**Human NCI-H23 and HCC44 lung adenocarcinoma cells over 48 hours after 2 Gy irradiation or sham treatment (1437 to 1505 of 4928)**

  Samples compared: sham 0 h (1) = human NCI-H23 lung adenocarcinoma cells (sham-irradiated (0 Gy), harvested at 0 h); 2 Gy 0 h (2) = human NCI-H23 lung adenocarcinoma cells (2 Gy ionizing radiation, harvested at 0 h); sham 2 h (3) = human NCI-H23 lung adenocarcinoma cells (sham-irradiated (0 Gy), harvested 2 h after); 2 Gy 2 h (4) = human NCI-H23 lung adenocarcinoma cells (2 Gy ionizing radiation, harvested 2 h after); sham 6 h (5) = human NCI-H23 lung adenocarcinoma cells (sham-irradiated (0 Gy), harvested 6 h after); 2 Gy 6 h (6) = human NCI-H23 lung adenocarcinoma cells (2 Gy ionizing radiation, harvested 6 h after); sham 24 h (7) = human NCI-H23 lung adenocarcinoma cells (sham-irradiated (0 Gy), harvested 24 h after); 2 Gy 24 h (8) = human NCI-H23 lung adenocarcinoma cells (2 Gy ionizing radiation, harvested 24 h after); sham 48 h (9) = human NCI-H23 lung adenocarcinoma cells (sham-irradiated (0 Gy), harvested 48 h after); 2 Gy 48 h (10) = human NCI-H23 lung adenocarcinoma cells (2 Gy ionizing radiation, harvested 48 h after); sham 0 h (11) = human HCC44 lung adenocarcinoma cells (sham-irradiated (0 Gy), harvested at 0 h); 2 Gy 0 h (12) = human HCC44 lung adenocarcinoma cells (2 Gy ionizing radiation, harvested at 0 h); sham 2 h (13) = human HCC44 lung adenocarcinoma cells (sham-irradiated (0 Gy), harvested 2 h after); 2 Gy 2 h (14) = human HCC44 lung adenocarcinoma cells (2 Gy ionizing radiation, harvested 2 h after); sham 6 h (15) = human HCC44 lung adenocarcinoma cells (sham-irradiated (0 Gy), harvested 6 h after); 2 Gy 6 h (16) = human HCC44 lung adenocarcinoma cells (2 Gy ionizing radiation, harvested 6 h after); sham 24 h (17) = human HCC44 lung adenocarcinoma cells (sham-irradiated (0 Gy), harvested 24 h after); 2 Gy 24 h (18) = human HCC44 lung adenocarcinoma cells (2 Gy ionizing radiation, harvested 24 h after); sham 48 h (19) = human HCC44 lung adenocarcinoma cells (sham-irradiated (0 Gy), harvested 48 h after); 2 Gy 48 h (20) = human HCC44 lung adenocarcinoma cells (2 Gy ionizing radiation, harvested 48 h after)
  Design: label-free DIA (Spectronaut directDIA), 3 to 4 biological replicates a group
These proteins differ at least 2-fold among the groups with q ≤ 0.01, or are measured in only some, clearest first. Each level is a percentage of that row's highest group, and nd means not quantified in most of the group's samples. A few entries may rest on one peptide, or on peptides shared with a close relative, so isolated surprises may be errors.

gene_name	sham 0 h (1)	2 Gy 0 h (2)	sham 2 h (3)	2 Gy 2 h (4)	sham 6 h (5)	2 Gy 6 h (6)	sham 24 h (7)	2 Gy 24 h (8)	sham 48 h (9)	2 Gy 48 h (10)	sham 0 h (11)	2 Gy 0 h (12)	sham 2 h (13)	2 Gy 2 h (14)	sham 6 h (15)	2 Gy 6 h (16)	sham 24 h (17)	2 Gy 24 h (18)	sham 48 h (19)	2 Gy 48 h (20)
DHRS1	38	34	31	33	37	33	37	40	48	43	87	82	73	73	76	81	74	85	93	100
MAOA	88	86	61	66	78	66	71	72	80	100	36	36	31	42	30	34	34	41	44	48
TAFAZZIN	88	100	73	81	95	89	95	87	95	98	nd	nd	32	28	35	26	31	34	45	52
ABI2	71	84	85	69	81	79	83	74	98	100	36	30	37	39	36	34	38	46	51	39
EPHX2	70	68	56	79	100	59	63	66	74	89	67	69	68	40	41	18	2	44	37	54
PSMB8	13	14	26	22	18	29	24	26	28	34	40	36	63	51	63	57	100	62	95	55
P3H3	45	43	34	38	45	35	36	37	42	37	95	92	78	82	84	87	81	92	87	100
TLK1	82	80	66	76	100	79	71	73	77	61	40	38	41	40	35	39	34	39	32	41
NDUFB1	30	40	26	22	37	19	24	22	21	26	58	49	50	53	62	65	73	73	100	77
FN1	27	34	29	29	28	31	22	19	11	30	100	65	74	63	82	68	37	51	35	34
STX11	39	58	28	47	42	37	30	39	40	27	95	96	90	84	87	100	87	89	94	94
CHEK2	47	44	68	66	48	68	73	88	88	100	nd	nd	15	29	14	nd	27	15	23	21
CRTAP	57	52	42	47	51	44	40	38	35	34	100	94	81	86	85	93	83	96	82	89
SPAG1	41	40	34	46	44	29	30	37	33	44	90	91	91	85	93	100	98	86	68	76
GINS4	60	66	100	71	70	95	86	88	74	83	19	22	19	26	23	19	44	25	34	17
DENND5B	77	66	81	83	86	88	94	99	100	95	36	17	22	35	29	23	25	27	24	26
TPST2	26	31	15	25	25	23	20	27	31	21	100	82	71	72	76	85	59	76	72	74
ITGA3	32	38	29	28	31	26	32	32	40	34	85	88	62	80	82	76	73	75	100	77
HPCAL1	18	25	25	21	17	25	19	20	27	33	92	57	100	96	83	94	94	93	82	71
GET4	64	63	77	72	67	82	87	100	93	89	31	33	38	32	33	33	45	28	30	30
ABHD5	74	65	100	93	75	82	73	74	61	67	41	47	50	52	49	48	26	28	32	39
NCKAP5L	27	42	42	40	34	42	42	36	24	48	46	45	62	53	50	60	72	62	100	83
ALAS1	55	52	38	54	56	46	38	35	25	33	100	92	94	94	94	98	64	74	51	63
SLC43A2	41	38	33	32	33	35	38	35	23	32	94	100	95	90	93	99	85	76	80	96
PICALM	43	48	34	44	47	38	34	38	39	36	96	100	89	89	88	93	77	88	83	96
ACADS	100	67	56	50	66	56	69	67	89	97	28	39	26	35	28	24	30	31	47	39
PWP2	100	26	26	22	24	26	36	34	27	23	14	20	9	11	16	13	9	17	9	11
PTK2	60	62	71	76	66	78	85	92	100	95	31	32	39	38	43	38	46	47	48	56
SRXN1	40	47	47	52	43	45	37	43	37	40	91	100	76	78	98	87	84	62	66	49
PIK3C2A	35	33	29	42	35	34	38	46	34	31	93	87	92	82	87	100	75	92	70	74
RIMOC1	51	48	74	55	50	80	63	72	94	100	14	10	13	14	18	28	21	26	17	28
SPCS3	53	53	46	49	58	47	40	37	39	32	100	100	84	80	84	82	69	76	64	79
PCGF2	100	80	67	43	46	58	70	56	53	57	21	37	22	33	31	19	14	19	19	14
CTSZ	35	41	31	29	34	35	31	34	47	43	93	97	74	73	86	87	86	95	100	97
ANTXR1	46	56	39	44	47	44	34	34	34	30	65	71	53	59	69	62	69	82	100	100
CHST3	30	26	28	32	31	25	29	22	nd	nd	88	100	77	83	77	80	56	57	53	52
FOXA1	nd	nd	nd	nd	nd	nd	3	17	nd	nd	87	69	65	82	91	89	77	100	94	59
MOCOS	nd	nd	45	72	44	nd	10	26	16	nd	63	81	91	76	88	79	100	95	87	82
QTRT1	58	61	56	63	55	66	78	84	100	99	34	36	41	41	36	36	46	38	50	56
SUOX	85	98	86	88	100	76	67	73	67	58	19	nd	21	37	27	15	30	19	10	nd
CMAS	100	74	76	75	79	76	81	77	85	65	65	52	56	59	62	56	40	53	29	34
MTRF1L	100	98	67	86	92	85	75	78	68	71	31	32	35	38	26	30	27	32	30	31
MECOM	33	28	29	16	22	21	27	18	15	15	73	78	69	66	100	74	63	61	52	44
CIZ1	46	35	31	26	22	29	31	26	19	25	100	86	58	58	94	75	65	80	60	48
FANCI	89	85	99	98	97	100	99	98	81	81	44	43	49	50	48	52	50	45	45	42
SPTAN1	38	37	50	32	34	37	40	33	37	43	78	84	75	80	94	79	82	97	100	81
CMTR1	80	67	82	82	83	82	91	91	100	98	40	36	56	52	43	46	44	42	47	48
LAPTM4B	31	44	38	41	32	20	9	18	nd	23	96	100	56	54	80	78	71	78	68	55
MSH2	62	66	81	85	83	81	85	87	100	91	31	32	45	46	43	43	46	41	48	46
ABCD4	33	36	28	33	35	32	25	31	36	36	90	86	86	75	77	79	73	83	73	100
PBRM1	24	16	19	26	17	18	13	14	23	44	81	100	44	37	57	41	45	70	32	25
HINT2	94	100	80	73	84	74	74	74	74	63	29	24	26	32	28	29	32	33	49	36
RDX	45	49	37	45	47	41	43	41	42	40	78	84	75	82	81	81	83	86	100	87
RWDD4	23	25	35	34	25	29	30	29	38	41	65	66	95	82	81	79	86	84	100	84
CPNE2	49	47	43	50	53	42	47	44	45	41	100	89	99	87	90	91	90	81	82	95
ABCF3	42	41	48	52	45	47	45	45	39	47	84	90	100	76	87	88	76	70	64	72
NECTIN3	19	31	18	20	24	17	23	19	26	21	71	56	57	67	75	65	79	81	100	79
CKAP2L	57	49	61	70	73	83	65	100	37	49	44	47	52	50	32	67	26	39	22	29
MACF1	65	66	88	79	74	80	74	82	99	100	50	43	55	46	47	49	46	40	44	46
POLB	81	75	90	68	62	61	80	78	93	100	40	36	40	43	42	41	41	38	35	27
MXRA7	16	26	23	21	19	16	22	12	25	32	90	84	49	60	45	58	73	100	91	77
SENP7	62	63	56	50	64	50	72	57	100	80	14	nd	24	42	25	18	25	30	12	27
PTEN	68	64	70	80	76	88	92	94	100	88	33	27	35	37	22	36	53	25	46	39
ZNG1B/ZNG1A	38	51	53	59	52	55	66	87	97	100	28	29	26	25	28	33	36	25	31	24
GALNT4	46	47	31	40	36	38	31	35	28	25	100	84	82	77	79	80	61	74	54	69
PSPC1	50	34	33	31	26	28	36	28	26	25	99	93	70	82	100	73	61	89	59	62
PIP4K2C	78	81	71	74	93	74	74	85	100	86	31	32	36	53	42	48	40	44	32	39
PRR12	44	45	38	35	36	38	41	34	36	31	97	77	79	77	94	98	83	98	100	96
GNAO1	79	86	58	70	85	75	73	78	100	75	nd	nd	nd	26	nd	nd	nd	nd	nd	nd